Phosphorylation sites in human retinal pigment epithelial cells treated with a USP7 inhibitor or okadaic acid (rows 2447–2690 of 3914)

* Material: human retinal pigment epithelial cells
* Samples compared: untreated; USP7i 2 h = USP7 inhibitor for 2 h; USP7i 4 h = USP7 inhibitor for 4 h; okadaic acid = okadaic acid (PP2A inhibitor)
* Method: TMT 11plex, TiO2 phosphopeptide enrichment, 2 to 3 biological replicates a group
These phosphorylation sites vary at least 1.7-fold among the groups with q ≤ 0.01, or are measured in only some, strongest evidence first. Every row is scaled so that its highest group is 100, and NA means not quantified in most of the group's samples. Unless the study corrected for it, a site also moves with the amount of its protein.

gene,residue,accession,protein_name,untreated,USP7i 2 h,USP7i 4 h,okadaic acid
SQSTM1,S332,Q13501,Sequestosome-1,100,53,48,64
BOD1L1,S2932,Q8NFC6,Biorientation of chromosomes in cell division protein 1-like 1,49,70,60,100
RBPMS,T12,Q93062,RNA-binding protein with multiple splicing,44,80,100,47
CDC23,S588,Q9UJX2,Cell division cycle protein 23 homolog,47,53,58,100
TMSB4X,S2,P62328,Thymosin beta-4,96,83,49,100
CEP192,S92,Q8TEP8,Centrosomal protein of 192 kDa,55,51,57,100
EIF4G1,S1231,Q04637,Eukaryotic translation initiation factor 4 gamma 1,51,72,72,100
FANCD2,S1412,Q9BXW9,Fanconi anemia group D2 protein,100,57,53,45
CLASP2,S994,O75122,CLIP-associating protein 2,51,61,80,100
SEPTIN9,S22,Q9UHD8,Septin-9,54,62,94,100
KRT18,S420,P05783,"Keratin, type I cytoskeletal 18",53,55,62,100
APBB2,S123,Q92870,Amyloid beta precursor protein binding family B member 2,38,83,84,100
SMTN,S329,P53814,Smoothelin,32,54,100,78
MKI67,S2828,P46013,Proliferation marker protein Ki-67,100,49,44,71
ALKBH5,S384,Q6P6C2,RNA demethylase ALKBH5,69,46,51,100
MKI67,S2528,P46013,Proliferation marker protein Ki-67,100,54,48,53
VAPB,S160,O95292,Vesicle-associated membrane protein-associated protein B/C,70,44,56,100
USP36,S571,Q9P275,Ubiquitin carboxyl-terminal hydrolase 36,48,92,74,100
AHNAK,S216,Q09666,Neuroblast differentiation-associated protein AHNAK,51,78,100,68
HJURP,S686,Q8NCD3,Holliday junction recognition protein,49,47,51,100
RRBP1,S135,Q9P2E9,Ribosome-binding protein 1,100,49,50,62
SNTB2,S233,Q13425,Beta-2-syntrophin,100,72,79,46
CCNYL1,S344,Q8N7R7,Cyclin-Y-like protein 1,100,56,55,83
RAB11FIP5,S357,Q9BXF6,Rab11 family-interacting protein 5,75,100,78,36
HIPK2/HIPK1,Y361,Q9H2X6,Homeodomain-interacting protein kinase 2,100,47,47,54
TNS1,T985,Q9HBL0,Tensin-1,50,100,91,88
WWC1,S947,Q8IX03,Protein KIBRA,100,86,68,47
KIF22,S562,Q14807,Kinesin-like protein KIF22,49,78,94,100
MKI67,T2406,P46013,Proliferation marker protein Ki-67,44,54,50,100
KIF20A,S528,O95235,Kinesin-like protein KIF20A,38,60,78,100
HSPB1,S65,P04792,Heat shock protein beta-1,48,72,100,81
DSG2,S680,Q14126,Desmoglein-2,38,54,57,100
ARHGEF12,S1288,Q9NZN5,Rho guanine nucleotide exchange factor 12,52,45,51,100
RABEPK,T132,Q7Z6M1,Rab9 effector protein with kelch motifs,31,80,100,48
FBL,S124,P22087,rRNA 2'-O-methyltransferase fibrillarin,36,80,100,58
MTDH,T143,Q86UE4,Protein LYRIC,51,70,63,100
EXOC8,S35,Q8IYI6,Exocyst complex component 8,40,65,100,58
DYNC1LI1,S405,Q9Y6G9,Cytoplasmic dynein 1 light intermediate chain 1,57,53,68,100
PRRC2C,T1244 and/or S1246,Q9Y520,Protein PRRC2C,51,59,71,100
MYLK,S947,Q15746,"Myosin light chain kinase, smooth muscle",49,67,100,77
RPL14,S139,P50914,Large ribosomal subunit protein eL14,100,77,81,51
RPL18A,S123,Q02543,Large ribosomal subunit protein eL20,40,54,100,52
SRRM2,S1521,Q9UQ35,Serine/arginine repetitive matrix protein 2,100,62,47,50
EPS15L1,S593,Q9UBC2,Epidermal growth factor receptor substrate 15-like 1,49,43,48,100
CLUH,S664,O75153,Clustered mitochondria protein homolog,100,95,94,53
CCM2,S384,Q9BSQ5,Cerebral cavernous malformations 2 protein,70,51,44,100
NAV1,S311,Q8NEY1,Neuron navigator 1,83,100,66,42
TUBA1B/TUBA1A/TUBA3D/…,T51,P68363,Tubulin alpha-1B chain,36,68,100,57
PPHLN1,S205,Q8NEY8,Periphilin-1,100,64,56,62
SUPT16H,S1023,Q9Y5B9,FACT complex subunit SPT16,37,86,100,52
TMEM230,S24,Q96A57,Transmembrane protein 230,77,89,100,51
TCOF1,T173,Q13428,Treacle protein,49,59,89,100
RGL2,S409,O15211,Ral guanine nucleotide dissociation stimulator-like 2,49,88,93,100
TRRAP,S2077,Q9Y4A5,Transformation/transcription domain-associated protein,48,93,97,100
CNOT2,S165,Q9NZN8,CCR4-NOT transcription complex subunit 2,100,100,78,42
DBN1,S142,Q16643,Drebrin,100,60,53,68
TPR,S2155,P12270,Nucleoprotein TPR,46,100,93,78
ATXN2L,S558,Q8WWM7,Ataxin-2-like protein,54,84,100,99
SF3B1,T436,O75533,Splicing factor 3B subunit 1,46,48,48,100
TOP2B,S1461,Q02880,DNA topoisomerase 2-beta,100,52,59,63
SMTN,S729,P53814,Smoothelin,48,77,100,66
PDXDC1,S786,Q6P996,Pyridoxal-dependent decarboxylase domain-containing protein 1,62,54,57,100
PPHLN1,S151,Q8NEY8,Periphilin-1,63,54,62,100
EIF4G1,S1194,Q04637,Eukaryotic translation initiation factor 4 gamma 1,48,50,42,100
WNK1,S2,Q9H4A3,Serine/threonine-protein kinase WNK1,100,68,54,62
TARDBP,S292,Q13148,TAR DNA-binding protein 43,58,45,44,100
MAP1B,T1503,P46821,Microtubule-associated protein 1B,76,100,93,53
MTCL2,S1255,O94964,Microtubule cross-linking factor 2,100,52,52,71
ACLY,S478,P53396,ATP-citrate synthase,50,62,69,100
RABEPK,S133,Q7Z6M1,Rab9 effector protein with kelch motifs,40,81,100,52
SP100,S171,P23497,Nuclear autoantigen Sp-100,100,44,44,50
UBAP1,S205,Q9NZ09,Ubiquitin-associated protein 1,58,48,50,100
VPS50,S15,Q96JG6,Syndetin,50,68,63,100
RALGAPA1,S861,Q6GYQ0,Ral GTPase-activating protein subunit alpha-1,90,90,100,43
SMG9,S25,Q9H0W8,Nonsense-mediated mRNA decay factor SMG9,60,53,53,100
CALD1,T730,Q05682,Caldesmon,48,34,31,100
USP14,T235,P54578,Ubiquitin carboxyl-terminal hydrolase 14,41,76,100,72
DBNL,S24,Q9UJU6,Drebrin-like protein,56,77,100,44
DDX17,S64,Q92841,Probable ATP-dependent RNA helicase DDX17,31,49,49,100
KSR1/KSR2,S888,Q8IVT5,Kinase suppressor of Ras 1,46,73,70,100
TCOF1,S233,Q13428,Treacle protein,100,82,69,54
CEP170,T644,Q5SW79,Centrosomal protein of 170 kDa,48,82,100,54
GIGYF2,T25,Q6Y7W6,GRB10-interacting GYF protein 2,54,68,81,100
MAP4K4,T846,O95819,Mitogen-activated protein kinase kinase kinase kinase 4,48,48,56,100
ARHGAP18,T158,Q8N392,Rho GTPase-activating protein 18,58,53,57,100
TJP1,S1051,Q07157,Tight junction protein 1,42,62,67,100
LMO7,S1129,Q8WWI1,LIM domain only protein 7,100,87,97,55
DPYSL2,S507,Q16555,Dihydropyrimidinase-related protein 2,54,54,67,100
PIEZO1,S1621,Q92508,Piezo-type mechanosensitive ion channel component 1,99,88,100,50
PBRM1,S303,Q86U86,Protein polybromo-1,51,52,50,100
MYLK,S328,Q15746,"Myosin light chain kinase, smooth muscle",49,49,44,100
SLBP,S182,Q14493,Histone RNA hairpin-binding protein,54,50,39,100
ASPH,S29,Q12797,Aspartyl/asparaginyl beta-hydroxylase,100,59,40,52
KDM3B,S289,Q7LBC6,Lysine-specific demethylase 3B,85,50,44,100
SNW1,S402,Q13573,SNW domain-containing protein 1,66,46,45,100
KIAA1191,S183,Q96A73,Putative monooxygenase p33MONOX,100,55,45,39
SQSTM1,S328,Q13501,Sequestosome-1,100,54,48,78
PCM1,S1768,Q15154,Pericentriolar material 1 protein,100,62,49,53
ABCF3,S115,Q9NUQ8,ATP-binding cassette sub-family F member 3,51,54,70,100
RANBP3,S100,Q9H6Z4,Ran-binding protein 3,100,61,46,71
WDR47,S332,O94967,WD repeat-containing protein 47,62,37,41,100
SAMD4B,S557,Q5PRF9,Protein Smaug homolog 2,62,50,57,100
NAV1,S1253,Q8NEY1,Neuron navigator 1,100,76,61,50
RPL8,S14,P62917,Large ribosomal subunit protein uL2,39,56,100,32
RBMX/RBMXL1,S328,P38159,"RNA-binding motif protein, X chromosome",86,57,55,100
SEPTIN9,S160,Q9UHD8,Septin-9,51,61,62,100
DYNC1LI1,S421,Q9Y6G9,Cytoplasmic dynein 1 light intermediate chain 1,47,52,46,100
POM121C/POM121,S2,A8CG34,Nuclear envelope pore membrane protein POM 121C,100,62,50,61
MATR3,S11,P43243,Matrin-3,49,57,56,100
SAFB2/SAFB,S827,Q14151,Scaffold attachment factor B2,49,68,71,100
AKAP1,S107,Q92667,"A-kinase anchor protein 1, mitochondrial",75,48,55,100
ALKBH5,S374,Q6P6C2,RNA demethylase ALKBH5,64,50,48,100
MARCKS,S167,P29966,Myristoylated alanine-rich C-kinase substrate,42,79,74,100
LRP1,S4523,Q07954,Prolow-density lipoprotein receptor-related protein 1,42,96,72,100
SCAF11,S338,Q99590,Protein SCAF11,100,57,45,60
TP53BP1,S993,Q12888,TP53-binding protein 1,41,67,100,55
THOC2,T1285 and/or T1289,Q8NI27,THO complex subunit 2,55,78,100,54
USP5,S779,P45974,Ubiquitin carboxyl-terminal hydrolase 5,36,45,48,100
PRRC2C,S633,Q9Y520,Protein PRRC2C,99,100,84,48
PDLIM7,S111,Q9NR12,PDZ and LIM domain protein 7,41,60,96,100
CDC6,S54,Q99741,Cell division control protein 6 homolog,76,69,100,45
BUB1,S563,O43683,Mitotic checkpoint serine/threonine-protein kinase BUB1,45,60,56,100
ANK2,S3845,Q01484,Ankyrin-2,90,63,52,100
HNRNPM,S618,P52272,Heterogeneous nuclear ribonucleoprotein M,48,50,48,100
RPL24,S86,P83731,Large ribosomal subunit protein eL24,42,70,80,100
THRAP3,S377,Q9Y2W1,Thyroid hormone receptor-associated protein 3,42,69,100,65
SSR1,S247,P43307,Translocon-associated protein subunit alpha,50,89,100,51
AHNAK2,S4419,Q8IVF2,Protein AHNAK2,45,82,100,59
MTCL1,S1679,Q9Y4B5,Microtubule cross-linking factor 1,52,56,69,100
DAP,S2,P51397,Death-associated protein 1,100,48,44,41
MPDZ,S1078,O75970,Multiple PDZ domain protein,47,88,100,85
KLC2,S557,Q9H0B6,Kinesin light chain 2,41,74,80,100
GIPC1,S232,O14908,PDZ domain-containing protein GIPC1,61,54,49,100
TCEAL3/TCEAL6/TCEAL5,S125,Q969E4,Transcription elongation factor A protein-like 3,47,100,84,59
CFL1,S41,P23528,Cofilin-1,49,100,92,88
NECTIN3,S465,Q9NQS3,Nectin-3,76,58,52,100
SNX29,S642,Q8TEQ0,Sorting nexin-29,100,90,84,50
SLMAP,S452,Q14BN4,Sarcolemmal membrane-associated protein,98,77,100,50
TASOR,S699,Q9UK61,Protein TASOR,48,66,71,100
HMGA2,S105,P52926,High mobility group protein HMGI-C,100,75,66,52
ARHGAP11A,S875,Q6P4F7,Rho GTPase-activating protein 11A,100,47,47,97
ZNF507,S404,Q8TCN5,Zinc finger protein 507,50,100,90,97
MMS19,S1027,Q96T76,MMS19 nucleotide excision repair protein homolog,49,64,100,42
CEP55,S215,Q53EZ4,Centrosomal protein of 55 kDa,50,63,60,100
UBQLN4/UBQLN1,S274,Q9NRR5,Ubiquilin-4,49,52,40,100
SLC19A1,S515,P41440,Reduced folate transporter,66,56,48,100
SND1,S909,Q7KZF4,Staphylococcal nuclease domain-containing protein 1,100,49,61,100
ARHGAP11A,S868,Q6P4F7,Rho GTPase-activating protein 11A,43,82,100,43
NBEAL2,T1867,Q6ZNJ1,Neurobeachin-like protein 2,49,97,100,77
REPS1,Y275,Q96D71,RalBP1-associated Eps domain-containing protein 1,51,96,100,62
RBMX/RBMXL1,S208,P38159,"RNA-binding motif protein, X chromosome",100,67,56,73
SASH1,S507,O94885,SAM and SH3 domain-containing protein 1,100,83,73,51
BUB1B,S384,O60566,Mitotic checkpoint serine/threonine-protein kinase BUB1 beta,45,63,66,100
PHKA2,S729,P46019,"Phosphorylase b kinase regulatory subunit alpha, liver isoform",47,80,100,87
SRRM2,S1791 and/or S1793 and/or S1794,Q9UQ35,Serine/arginine repetitive matrix protein 2,100,81,76,48
CEP250,S2229,Q9BV73,Centrosome-associated protein CEP250,57,56,49,100
AHNAK,S5782,Q09666,Neuroblast differentiation-associated protein AHNAK,100,80,73,53
CACTIN,S489,Q8WUQ7,Splicing factor Cactin,100,82,86,50
GAS2L1,S352,Q99501,GAS2-like protein 1,100,83,68,42
MARCKS,S27,P29966,Myristoylated alanine-rich C-kinase substrate,100,48,50,52
THRAP3,S406,Q9Y2W1,Thyroid hormone receptor-associated protein 3,95,86,51,100
TACC2,S2359,O95359,Transforming acidic coiled-coil-containing protein 2,60,58,43,100
PHLDB2,S95,Q86SQ0,Pleckstrin homology-like domain family B member 2,50,62,79,100
LARP4B,T732,Q92615,La-related protein 4B,100,79,78,55
VIM,T327,P08670,Vimentin,79,52,67,100
CAST,S440,P20810,Calpastatin,93,45,46,100
ABCC1,S930,P33527,Multidrug resistance-associated protein 1,80,100,92,49
HIRIP3,S550,Q9BW71,HIRA-interacting protein 3,100,75,86,39
PLEKHG3,S962,A1L390,Pleckstrin homology domain-containing family G member 3,53,52,61,100
TTC4,S51,O95801,Tetratricopeptide repeat protein 4,56,64,81,100
VIM,T458,P08670,Vimentin,61,56,54,100
ARHGAP1,S51,Q07960,Rho GTPase-activating protein 1,53,96,100,71
MAP7D1,S460,Q3KQU3,MAP7 domain-containing protein 1,52,70,100,91
TMPO,T160,P42166,"Lamina-associated polypeptide 2, isoform alpha",74,51,55,100
PPFIBP1,S636,Q86W92,Liprin-beta-1,47,64,100,99
PRKD1,S549,Q15139,Serine/threonine-protein kinase D1,68,50,51,100
LMO7,T1588,Q8WWI1,LIM domain only protein 7,58,53,55,100
RAI14,S293,Q9P0K7,Ankycorbin,55,81,87,100
AKAP9,S31,Q99996,A-kinase anchor protein 9,42,56,100,35
TOP2B,S1466,Q02880,DNA topoisomerase 2-beta,100,57,62,55
AHNAK,S2387,Q09666,Neuroblast differentiation-associated protein AHNAK,48,45,49,100
IL6ST,S839,P40189,Interleukin-6 receptor subunit beta,67,61,53,100
PNN,S695,Q9H307,Pinin,100,77,84,53
PHLDB1,S506,Q86UU1,Pleckstrin homology-like domain family B member 1,46,47,50,100
MACF1,S7333,Q9UPN3,"Microtubule-actin cross-linking factor 1, isoforms 1/2/3/4/5",100,68,46,62
PCM1,S1304,Q15154,Pericentriolar material 1 protein,49,87,82,100
MYO9B,S1281,Q13459,Unconventional myosin-IXb,64,61,48,100
MEPCE,S254,Q7L2J0,7SK snRNA methylphosphate capping enzyme,93,52,51,100
ZC3H11A/ZC3H11B,S758,O75152,Zinc finger CCCH domain-containing protein 11A,53,65,73,100
KLHDC4,S418,Q8TBB5,Kelch domain-containing protein 4,100,99,39,96
UBAP2L,S605,Q14157,Ubiquitin-associated protein 2-like,60,50,54,100
IRS2,T520,Q9Y4H2,Insulin receptor substrate 2,100,78,66,42
SVIL,T240,O95425,Supervillin,54,55,57,100
CTNND1,S899,O60716,Catenin delta-1,40,52,57,100
DDX21,S71,Q9NR30,Nucleolar RNA helicase 2,100,65,56,61
STX6,S152,O43752,Syntaxin-6,50,62,96,100
CIT,S1343,O14578,Citron Rho-interacting kinase,43,100,89,89
CTTNBP2NL,S488,Q9P2B4,CTTNBP2 N-terminal-like protein,100,100,86,54
WASHC2A/WASHC2C,S352,Q641Q2,WASH complex subunit 2A,56,80,69,100
ADAM19,T769,Q9H013,Disintegrin and metalloproteinase domain-containing protein 19,100,41,47,72
PKP2,S878,Q99959,Plakophilin-2,43,69,100,81
TUBB/TUBB4B/TUBB4A/…,T274,P07437,Tubulin beta chain,60,88,100,49
TREX1,S167,Q9NSU2,Three-prime repair exonuclease 1,100,52,62,85
NAA30,S190,Q147X3,N-alpha-acetyltransferase 30,91,54,57,100
LUZP1,S423,Q86V48,Leucine zipper protein 1,46,53,68,100
RPL28,S92,P46779,Large ribosomal subunit protein eL28,45,84,100,62
SRRM1,S754,Q8IYB3,Serine/arginine repetitive matrix protein 1,100,80,78,56
ARL3,S5,P36405,ADP-ribosylation factor-like protein 3,30,82,85,100
MAPRE2,S229,Q15555,Microtubule-associated protein RP/EB family member 2,48,66,61,100
RTN3,S243,O95197,Reticulon-3,51,76,78,100
KIAA1671,S749,Q9BY89,Uncharacterized protein KIAA1671,53,94,100,69
TMPO,S250,P42167,"Lamina-associated polypeptide 2, isoforms beta/gamma",42,43,54,100
DOCK4,S1620,Q8N1I0,Dedicator of cytokinesis protein 4,86,85,100,48
PHRF1,S1124,Q9P1Y6,PHD and RING finger domain-containing protein 1,100,60,49,59
PTPN14,S835,Q15678,Tyrosine-protein phosphatase non-receptor type 14,37,48,68,100
FNDC3B,S260,Q53EP0,Fibronectin type III domain-containing protein 3B,50,64,93,100
SRRT,S21,Q9BXP5,Serrate RNA effector molecule homolog,53,72,88,100
CIRBP,S148,Q14011,Cold-inducible RNA-binding protein,50,95,100,85
DPF2,S142,Q92785,Zinc finger protein ubi-d4,63,65,53,100
BNC2,T519,Q6ZN30,Zinc finger protein basonuclin-2,49,71,100,62
SLC35F6,S371,Q8N357,Solute carrier family 35 member F6,60,88,100,55
CDK13,S226,Q14004,Cyclin-dependent kinase 13,58,55,52,100
FRMD4A,S714,Q9P2Q2,FERM domain-containing protein 4A,41,71,100,49
NUP188,S1717,Q5SRE5,Nucleoporin NUP188,58,89,100,90
CLIP1,S200,P30622,CAP-Gly domain-containing linker protein 1,50,50,64,100
MAP1A,S319,P78559,Microtubule-associated protein 1A,67,57,49,100
RIF1,S2393,Q5UIP0,Telomere-associated protein RIF1,55,76,84,100
BOD1L1,S2986,Q8NFC6,Biorientation of chromosomes in cell division protein 1-like 1,100,78,67,44
SIPA1L3,S100,O60292,Signal-induced proliferation-associated 1-like protein 3,51,57,57,100
PSMD11,S23,O00231,26S proteasome non-ATPase regulatory subunit 11,44,100,78,89
PLEC,S2039,Q15149,Plectin,45,74,87,100
MRTFA,S385,Q969V6,Myocardin-related transcription factor A,53,89,100,82
CNN3,S323,Q15417,Calponin-3,54,45,47,100
PRRC2C,S636,Q9Y520,Protein PRRC2C,52,89,96,100
RAB11FIP5,S176,Q9BXF6,Rab11 family-interacting protein 5,42,57,55,100
INCENP,S142,Q9NQS7,Inner centromere protein,47,73,100,56
RFC1,S552,P35251,Replication factor C subunit 1,39,54,100,42
GIPC1,S225,O14908,PDZ domain-containing protein GIPC1,52,72,68,100
ZC2HC1A,S223,Q96GY0,Zinc finger C2HC domain-containing protein 1A,50,66,82,100
BRWD1,T391,Q9NSI6,Bromodomain and WD repeat-containing protein 1,31,44,60,100
MARCKSL1,S104,P49006,MARCKS-related protein,82,96,100,38
TNS2,T929,Q63HR2,Tensin-2,43,55,62,100
POLR1G,S459,O15446,DNA-directed RNA polymerase I subunit RPA34,37,75,100,59
TK1,S231,P04183,"Thymidine kinase, cytosolic",51,95,100,51